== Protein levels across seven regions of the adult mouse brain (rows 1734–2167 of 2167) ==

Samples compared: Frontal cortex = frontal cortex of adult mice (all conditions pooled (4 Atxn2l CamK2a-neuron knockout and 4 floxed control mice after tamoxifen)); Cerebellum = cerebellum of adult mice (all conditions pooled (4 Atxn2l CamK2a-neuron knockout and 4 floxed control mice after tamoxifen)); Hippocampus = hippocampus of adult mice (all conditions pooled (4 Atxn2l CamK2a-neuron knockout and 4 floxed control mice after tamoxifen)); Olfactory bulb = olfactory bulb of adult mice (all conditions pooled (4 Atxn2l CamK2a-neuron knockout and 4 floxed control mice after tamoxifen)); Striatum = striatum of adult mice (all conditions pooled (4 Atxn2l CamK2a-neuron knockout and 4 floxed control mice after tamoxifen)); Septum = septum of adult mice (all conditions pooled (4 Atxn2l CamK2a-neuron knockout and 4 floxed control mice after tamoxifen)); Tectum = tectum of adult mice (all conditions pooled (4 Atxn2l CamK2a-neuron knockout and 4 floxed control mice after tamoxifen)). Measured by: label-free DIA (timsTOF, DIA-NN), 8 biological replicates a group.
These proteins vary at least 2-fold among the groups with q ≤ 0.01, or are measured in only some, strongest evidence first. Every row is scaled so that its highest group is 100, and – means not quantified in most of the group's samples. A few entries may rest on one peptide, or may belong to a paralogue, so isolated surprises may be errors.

symbol	protein	matched species	Frontal cortex	Cerebellum	Hippocampus	Olfactory bulb	Striatum	Septum	Tectum
CAND2			30	100	61	38	73	43	79
KNDC1			65	74	49	26	87	50	100
SERPINI1			74	55	66	100	45	–	50
NRBF2			74	31	100	52	48	32	50
SETD7			43	100	30	33	45	44	49
CADM3			85	100	74	50	78	54	79
POLR2D			53	100	48	79	50	62	53
RIMKLA			–	47	–	–	40	–	100
FLNA			55	100	65	66	43	83	58
ASIC2			100	34	74	84	64	43	77
DNAH5			–	–	–	–	41	100	–
MAOB			59	46	49	54	94	100	77
RRAGC			84	37	75	59	100	92	92
MINDY1			48	100	45	48	41	60	48
DGKQ			56	65	36	41	43	47	100
MTHFD2L			–	–	–	–	62	49	100
TTYH1			100	67	77	46	57	47	54
KCNIP3			59	100	60	68	65	45	81
MFHAS1			46	100	63	–	60	47	72
SEC11A			44	100	52	59	55	77	56
GARNL3			91	100	50	60	100	63	78
PPP1R3F			81	40	68	58	78	55	100
ALB			48	78	54	58	53	100	62
CRACDL			100	27	73	68	54	81	–
LARP4B			100	43	72	55	67	69	81
CGNL1			32	46	34	54	35	100	48
UBTD2			37	100	37	29	33	38	32
PEG3			54	59	45	63	99	75	100
PRKRA			46	69	45	47	63	50	100
DCAF13			42	100	68	68	57	73	45
UBE2J1			64	69	56	43	78	79	100
SAG			35	32	52	100	40	32	–
CCDC120	Coiled-coil domain containing 120	Equus caballus	47	100	59	47	49	65	64
ACOX1			36	76	54	58	64	100	64
VIP			100	–	61	67	36	32	–
TERF2IP			45	100	47	63	51	53	61
TMEM132A	Transmembrane protein 132A	Pseudonaja textilis	99	54	87	47	100	59	66
AQP1			–	29	–	35	–	100	–
RAB15			93	46	88	55	100	88	64
BANP			51	100	45	53	44	–	58
SSX2IP			70	100	60	72	42	65	33
VPS9D1			100	49	87	75	69	67	64
ITM2C			65	50	72	72	89	100	72
SLC5A3			33	100	57	50	46	52	63
ZBTB16			64	–	100	48	47	58	51
PFDN4			58	46	63	58	78	100	80
DNAJB13			–	–	–	–	38	100	–
APIP			59	100	48	55	59	63	65
HNRNPH1			59	100	52	85	46	62	54
ATP1A1			84	100	51	68	57	53	47
MNAT1			91	100	76	76	54	47	49
MYO10			–	100	–	41	–	45	–
ITGA7			84	100	78	97	45	62	61
ISOC2			37	100	50	55	70	62	77
ACSBG1			30	100	28	40	42	35	47
INPP4B			51	100	45	89	58	39	67
ITGB2			85	43	88	100	77	79	90
LYAR			43	100	40	55	44	52	55
XDH			52	100	49	64	42	46	63
LRFN1			81	29	100	55	48	47	71
DIPK1B			47	64	55	55	80	67	100
LANCL3			–	98	–	100	42	–	41
DIMT1			46	100	50	66	45	45	49
ALDH9A1			46	100	45	55	65	85	80
KIFC3			77	46	94	96	86	90	100
ZNF48			44	100	40	48	–	–	–
ERMN			61	51	69	33	90	83	100
ABCA2			65	89	70	49	84	69	100
RAPGEF5			62	100	50	49	64	–	58
PPFIBP1			50	57	54	100	56	67	52
DACT3			99	–	100	94	43	78	58
AIF1			83	41	60	82	100	80	72
ZMIZ1			–	100	–	54	–	50	–
LDB2			82	–	94	31	–	53	100
SNX33			50	82	45	48	60	100	66
IFT46			73	43	74	90	86	100	86
MAP7			87	50	70	82	77	100	59
ARPC1A			84	80	90	70	66	100	41
FAM114A1	Protein NOXP20	Pipra filicauda	61	32	65	47	84	65	100
PLEKHF2			47	35	65	100	52	49	53
UTP23			–	100	42	39	40	–	48
ZNF771			63	100	58	57	46	35	64
BMS1			47	100	55	64	59	56	55
SEC14L3			53	–	84	79	100	43	55
DGLUCY			56	45	48	66	81	75	100
ANKRD45			49	–	43	100	45	55	–
SMYD5			73	24	100	72	58	49	48
NAA38			88	45	100	62	78	81	73
ITGB4			–	60	43	66	53	100	58
PKD2			–	100	51	58	34	40	–
PRR36			100	33	84	70	76	60	47
CCNH			64	100	56	60	57	59	50
JMJD1C			39	100	53	66	47	44	29
PALM			64	78	39	36	65	39	100
WNT5A			–	–	68	80	64	100	38
NIPSNAP3A			99	41	86	87	100	94	85
LSM8			76	87	55	100	54	38	60
TUBAL3			67	35	67	68	98	100	48
ARL4C			40	97	42	27	62	54	100
CRTC1			100	32	100	45	48	40	34
SLC2A13			100	44	80	61	82	72	48
OARD1			56	100	50	65	59	85	77
PPIE			63	100	67	78	54	45	67
HM13			32	100	42	53	63	61	52
ORAI2			49	76	100	48	59	73	44
CHRM4			100	–	54	66	72	43	29
BOLA3			54	100	52	68	55	45	79
GTDC1			85	48	85	100	71	45	60
ZBTB7A			59	100	56	71	55	49	47
SLTM			56	100	48	62	52	46	50
HDAC8			38	100	39	43	46	41	65
AKR7A2			47	70	63	56	71	100	71
ARID4B			52	100	50	85	67	59	67
MLLT6			51	100	49	65	55	68	56
SORBS3			42	61	50	40	56	100	59
ANKDD1A			61	–	42	58	100	66	88
SGTB			100	27	66	69	76	65	66
ATG9A			80	46	100	68	89	75	81
TIMP3			55	41	44	58	66	100	74
EPB41L5			38	81	61	82	66	100	74
MEF2C			97	45	69	100	64	–	49
SLC6A7			58	–	100	50	54	48	43
PCSK6			–	100	–	–	43	54	–
CWC27			58	100	48	65	55	58	65
HSBP1			95	44	84	57	100	92	61
SOX9			52	59	59	40	48	100	58
EFHC1			–	–	–	–	46	100	–
CRACD			40	47	54	55	68	95	100
SLU7			48	100	48	58	51	50	56
CNTN6			81	87	48	68	82	67	100
HADH			48	84	66	72	73	72	100
CDH12			100	–	63	51	47	39	49
DAG1			59	100	59	49	70	68	90
PPP2R1B			45	100	54	58	71	68	74
PPP2R2D			63	55	46	51	86	100	78
CEP135			39	55	65	57	66	100	61
RAB3D			73	44	97	100	96	95	83
SYNE2			52	100	59	67	52	74	45
ERMP1			48	100	57	63	78	80	74
RBMS1			46	100	38	42	48	70	52
PRR14			36	100	51	67	53	55	55
SCRIB			40	100	38	46	55	72	56
CPNE3			35	100	34	51	39	57	53
CELSR2			100	35	55	60	47	49	51
SRRM2			63	100	56	75	49	59	53
PTP4A2			71	32	100	59	79	54	63
DOC2B			43	80	87	46	88	100	68
RADIL			65	49	62	100	73	54	73
PGAP1			60	45	63	82	100	84	84
RAB11FIP5			64	75	56	46	56	52	100
RBM11			100	–	68	50	60	44	–
SELENBP1			48	71	60	42	79	100	86
SATB2			100	–	46	–	–	–	–
DCDC2			48	–	63	50	61	100	–
FMO5			43	100	46	49	52	54	63
MAX			54	100	55	61	54	43	52
STAG1			47	100	61	68	54	64	48
SLC43A2			62	100	41	47	60	46	75
KRR1			52	100	43	88	54	51	65
TLK1			100	61	85	80	52	50	48
ZFHX3			–	–	–	–	61	39	100
TAFA2			91	–	100	54	47	67	49
NYAP1			77	48	76	53	100	74	72
THNSL2			41	72	51	45	81	80	100
COQ3			49	100	65	48	54	52	56
TRIP6			40	82	49	65	–	100	61
MICALL1			59	57	56	46	94	70	100
MPC1			39	100	66	46	82	98	75
CHD8			71	100	62	92	49	72	65
PLCXD2			94	51	51	66	69	28	100
MYT1			–	100	–	41	–	–	–
CKAP4			54	100	78	69	46	75	59
PTPDC1			46	42	71	100	84	97	70
LENG8			45	100	48	69	60	63	48
PTN			69	35	55	100	37	65	33
EPC2			53	100	47	58	44	44	45
GLE1			83	100	68	97	37	41	48
NUDT11			63	44	79	68	100	83	93
LSM7			55	100	59	89	51	54	50
CD9			53	56	53	37	99	100	97
SUGCT			53	69	44	55	97	100	92
MYG1			46	100	43	97	61	90	67
SUGP2			65	100	78	85	57	49	65
SLC22A23			68	36	61	64	79	51	100
TTC39B			74	100	62	77	72	44	77
BBS9			57	45	57	100	77	79	77
CASTOR2			69	44	58	66	100	73	69
RRM1			58	100	50	68	71	59	71
PRRC1			52	100	50	64	48	54	45
TSPAN14			83	49	66	49	93	91	100
SRSF9			60	100	46	74	56	68	64
NOL4			80	86	67	100	45	71	–
SYT3			88	73	92	47	73	99	100
HAGHL			80	100	59	73	43	38	80
RIT2			50	66	53	67	79	76	100
ADAT2			71	81	80	100	73	91	43
CNNM4			63	42	63	100	40	57	–
PALMD			71	–	91	57	41	100	31
RASAL3			64	47	68	38	76	100	99
GRIN2D			40	–	60	–	100	99	100
CARMIL2			73	100	87	39	59	71	69
RTF2			58	100	50	72	50	47	61
FGD5			–	31	37	–	37	100	53
ARHGAP10			100	89	80	74	98	54	46
MED15			77	100	71	75	50	52	62
CHP1			66	46	67	62	66	59	100
RSBN1			–	100	44	68	52	60	42
ZDHHC9			52	50	49	42	81	100	67
GNL2			50	100	51	74	54	60	66
BRMS1L			61	100	59	85	52	63	49
EDNRB			–	100	–	49	43	49	53
SNRPA			61	100	56	85	47	54	48
IVD			48	71	60	64	68	100	76
RAP1A			47	60	49	43	100	100	86
PRDX2			53	100	38	32	60	86	73
USP35			98	48	100	72	100	67	87
FZD2			43	100	33	57	50	49	45
SAP18			58	100	58	76	55	47	60
KIFC2			86	37	100	72	67	78	45
SOGA1			42	100	57	63	58	69	62
CSNK1E			100	46	76	72	94	81	74
CELF1			60	100	58	71	49	57	42
DAB2			39	62	58	69	51	100	77
SOSTDC1			–	31	–	–	–	100	–
ELAPOR2			68	50	49	49	73	64	100
NSD2			67	100	47	67	58	52	60
C11orf54			49	65	43	80	64	100	49
LSM2			45	100	40	51	63	68	61
ATP1B3			48	69	35	32	54	100	97
RSPH9			–	–	–	76	62	100	37
FKBP11			42	84	–	53	78	77	100
GANC			48	100	62	62	65	96	69
RND2			45	100	51	54	62	53	87
ALK			61	–	41	70	69	63	100
SHMT1			52	100	79	54	59	47	42
MORF4L2			38	100	44	53	60	75	71
COG1			54	100	48	51	57	44	75
CWC15			73	100	53	90	42	49	48
C2orf49			47	100	52	67	40	39	32
GJA1			48	69	62	58	89	100	97
EFCAB7			–	–	–	36	–	100	–
NUAK1			97	81	100	49	56	63	57
ANO2			–	–	–	96	42	100	–
CAVIN1			56	100	57	65	50	60	71
GNG7			68	37	42	54	100	69	56
EPHX1			43	58	34	36	57	100	48
METTL7A			63	73	64	41	90	100	79
RIOX1			72	69	66	100	63	51	47
RASSF8			–	50	–	70	67	100	60
HDDC2			47	44	70	61	92	100	69
CACNA1D			66	33	82	100	–	–	55
TSPAN15			48	44	68	52	100	100	82
NFKB2			53	59	45	74	87	83	100
FBXL17			49	37	58	52	69	65	100
PCDH19			61	–	100	82	53	63	57
SOD1			55	42	72	54	83	100	70
SLC7A8			89	47	98	63	100	69	61
NRIP2			42	31	42	32	40	37	100
HSPB8			54	100	74	48	56	60	84
SSBP2			70	45	78	100	48	40	53
DYSF			48	69	56	69	69	100	95
RTL6			91	48	89	100	74	95	77
SFSWAP			39	100	–	64	38	50	42
OTUD4			80	65	100	73	56	71	42
PLEK			100	50	93	84	85	83	81
MINDY2			38	100	44	52	58	53	54
TPMT			45	100	58	73	53	60	80
THNSL1			81	47	70	100	80	79	79
RGL1			69	41	89	78	64	100	76
LPIN2			77	48	100	83	72	66	61
RBPJ			46	100	53	63	57	85	81
GRK6			86	40	100	63	78	88	70
CMTR1			61	100	52	72	48	61	64
CSRP2			36	44	41	39	46	100	49
NOTCH2			–	72	66	52	44	100	49
PRMT2			53	–	50	49	89	68	100
TMUB1			64	100	47	35	62	64	86
PCMTD1			34	100	44	76	47	47	61
AHCTF1			50	100	54	55	54	50	41
AGRP			–	–	–	–	100	36	40
NDUFAF2			65	96	38	46	81	71	100
UQCC1			61	90	49	71	100	79	90
ELAC1			61	60	62	36	94	50	100
UBQLN1			72	39	78	46	70	100	61
NELFE			55	100	50	79	56	86	60
SPRED2			76	76	54	100	64	54	50
R3HDM2			100	47	66	51	46	45	54
KCNH5			39	100	–	74	55	57	43
VANGL2			60	54	63	50	66	65	100
EPHB1			61	53	61	48	92	88	100
GPAT3			64	72	49	89	86	58	100
AP1S2			50	75	47	86	71	63	100
FHIP1B			100	51	73	59	60	54	48
CPTP			43	53	63	48	59	67	100
TLK2			53	100	62	62	45	47	68
Fam110b	Protein FAM110B	Sylvia atricapilla	72	37	100	70	97	59	61
LPCAT2			53	47	56	100	71	84	78
TPRG1L			55	52	59	46	71	100	71
TOX2			40	–	46	61	59	59	100
ING2			100	44	76	61	50	61	–
SLC15A2			81	37	63	91	88	100	76
NOL4L			95	57	89	100	57	59	50
WASF2			56	41	68	100	63	49	83
ELAC2			63	100	62	78	50	61	68
DPH6			80	47	49	100	74	69	62
OTX2			–	66	–	–	–	100	40
CFAP418	Cilia- and flagella-associated protein 418	Canis lupus	61	43	60	54	65	100	58
TMEM214	Transmembrane protein 214	Coturnix japonica	100	42	67	67	58	54	67
KCNJ12			–	100	–	–	49	–	–
DPY19L1			83	43	49	67	100	79	75
RHOJ			–	100	–	43	58	53	66
YOD1			75	36	100	67	64	44	40
WDR74			56	100	–	75	46	50	–
ACTN3			94	–	67	100	92	44	–
PAQR4			–	100	–	40	58	47	62
C3			45	99	53	51	54	100	68
MAP1LC3A			82	44	80	100	78	69	76
EP300			51	100	56	56	47	46	49
TAF13			48	100	–	64	40	41	36
PON3			–	42	–	100	53	72	–
PDXK			63	72	47	67	87	78	100
TIMM9			40	71	45	56	72	99	100
SMAP1			87	43	79	100	69	51	51
SON			58	100	54	60	44	53	46
TRMT61A			51	100	71	63	53	56	41
CIBAR1			65	61	79	45	83	90	100
NUP37			50	100	–	–	–	–	–
STMN1			100	43	55	75	98	94	85
AMOTL2			46	100	–	–	82	72	97
PID1			58	42	61	74	57	83	100
HACL1			–	100	42	59	–	55	74
PCDH8			71	–	95	100	44	80	65
MTFP1			69	45	100	74	62	72	77
BMERB1			79	43	86	77	82	89	100
TLE1			81	44	88	69	96	100	94
ACADSB			64	76	43	51	76	100	82
FYCO1			55	100	49	64	64	80	77
GCHFR			63	–	67	49	86	75	100
TBC1D8B			50	57	100	71	50	72	55
RNF150			79	40	100	77	97	84	74
CMBL			58	39	85	68	100	84	98
DCUN1D2			100	38	91	75	92	55	65
FGGY			66	42	49	66	100	68	72
GALNT18			78	41	100	68	55	63	44
WFS1			99	47	88	71	76	100	52
GTF2E1			73	96	84	100	49	65	72
LSM3			74	100	58	78	59	49	95
AATF			62	100	60	54	49	51	52
RNF128			50	44	66	81	67	100	91
CRLF3			54	100	58	47	57	71	57
ATP5MK			47	77	71	63	95	100	68
Ccdc184	Coiled-coil domain containing 184	Nannospalax galili	62	–	46	58	70	64	100
CDH18			83	94	56	46	100	81	94
GALM			–	100	45	–	–	98	43
PLCD1			100	40	99	47	57	83	52
DHCR24			100	46	67	79	60	–	57
ACAT2			81	46	94	79	80	66	100
GRAMD1A			87	46	100	71	81	85	66
OBI1			89	50	100	61	100	98	89
HAT1			65	100	46	78	71	63	53
UNC79			77	–	100	66	50	–	48
ARHGEF10			57	72	59	45	100	100	76
MORC3			55	100	57	82	47	51	57
TP53I11			88	100	66	64	49	58	69
FNBP4			–	100	49	75	–	70	58
TOR1B			55	67	63	47	66	100	81
BCHE			–	45	–	–	90	87	100
CRELD2			60	58	58	49	65	100	70
TPM2			71	100	81	79	50	50	83
POMGNT1			47	47	48	50	51	100	56
KNG1			47	69	51	75	–	100	67
IGDCC4			68	73	100	73	44	79	62
FGG			67	97	61	100	44	72	82
RTN4R			67	–	100	46	63	62	–
PXYLP1			–	100	–	–	–	48	–
TRIM56			47	89	60	82	67	100	68
B4GALT4			72	–	82	50	76	100	–
HS1BP3			48	65	68	100	63	81	66
KLHL36			43	64	79	71	79	100	87
NKAIN1			49	–	52	53	81	87	100
PIPOX			–	42	–	60	68	50	100
SIL1			45	89	45	47	68	100	62
MED16			100	66	89	77	42	60	64
RMC1			71	72	44	61	87	76	100
MIB2			100	60	96	76	76	76	50
SAMD4A			58	100	43	59	57	65	65
SEMA4C			57	100	45	55	50	59	65
SRA1			43	68	64	63	75	100	73
ATXN10			57	45	77	56	75	90	100
UNC119			83	51	80	49	84	80	100
RNF7			79	100	56	90	61	47	76
GOLIM4			–	100	49	63	61	48	66
AGFG2			91	47	69	45	72	100	47
ARFRP1			48	81	51	78	69	100	66
MAP3K20			54	69	48	79	66	67	100
GPATCH8			62	100	49	82	62	69	67
ENPP5			71	83	48	57	100	100	81
GAB1			60	52	56	49	87	100	81
GTF3C2			56	100	50	85	55	68	60
GALNT1			46	95	67	81	77	91	100
DHRS7B			75	100	89	74	73	44	78
SCN3B			60	–	61	100	61	53	55
GABRA3			83	–	55	100	53	48	54
SLC36A4			66	53	71	45	57	46	100
RNF25			71	49	100	84	85	91	85
FBXO22			47	100	58	63	61	61	52
Rnf113a	Ring finger protein 113A1	Peromyscus maniculatus	68	89	71	100	50	54	48
EMG1			48	100	51	57	55	77	54
TNKS1BP1			100	70	90	48	51	89	51
VKORC1			67	100	66	66	71	47	71
HSD17B13			61	53	68	88	100	49	100
CAPNS1			47	78	54	47	87	100	82
RASA2			71	69	76	100	63	71	49
FABP3			100	50	64	70	76	59	57
SUB1			100	77	69	79	58	56	49
DDX3Y			48	100	54	48	67	76	93
HMGCL			53	100	49	87	54	57	48
PLD5			–	100	–	–	–	54	–
DLC1			84	48	75	100	87	81	99
TCF7L2			–	–	–	–	74	49	100
PPDPF			–	100	52	50	–	50	73
RAB8B			71	50	100	58	80	76	68
BCL2L1			49	93	81	100	82	93	91
RGS9			100	–	–	65	83	–	–
PDYN			–	–	–	52	100	–	62
ARHGEF33			–	100	–	–	–	–	–
ACSM4			–	–	–	100	–	–	–
FAT2			–	100	–	–	–	–	–
CEP76			–	100	–	–	–	–	–
S100A5			–	–	–	100	–	–	–
EPCAM			–	–	–	100	–	–	–
SLC1A6			–	100	–	–	–	–	–
GABRA6			–	100	–	–	–	–	–
SLC9A3			–	100	–	–	–	–	–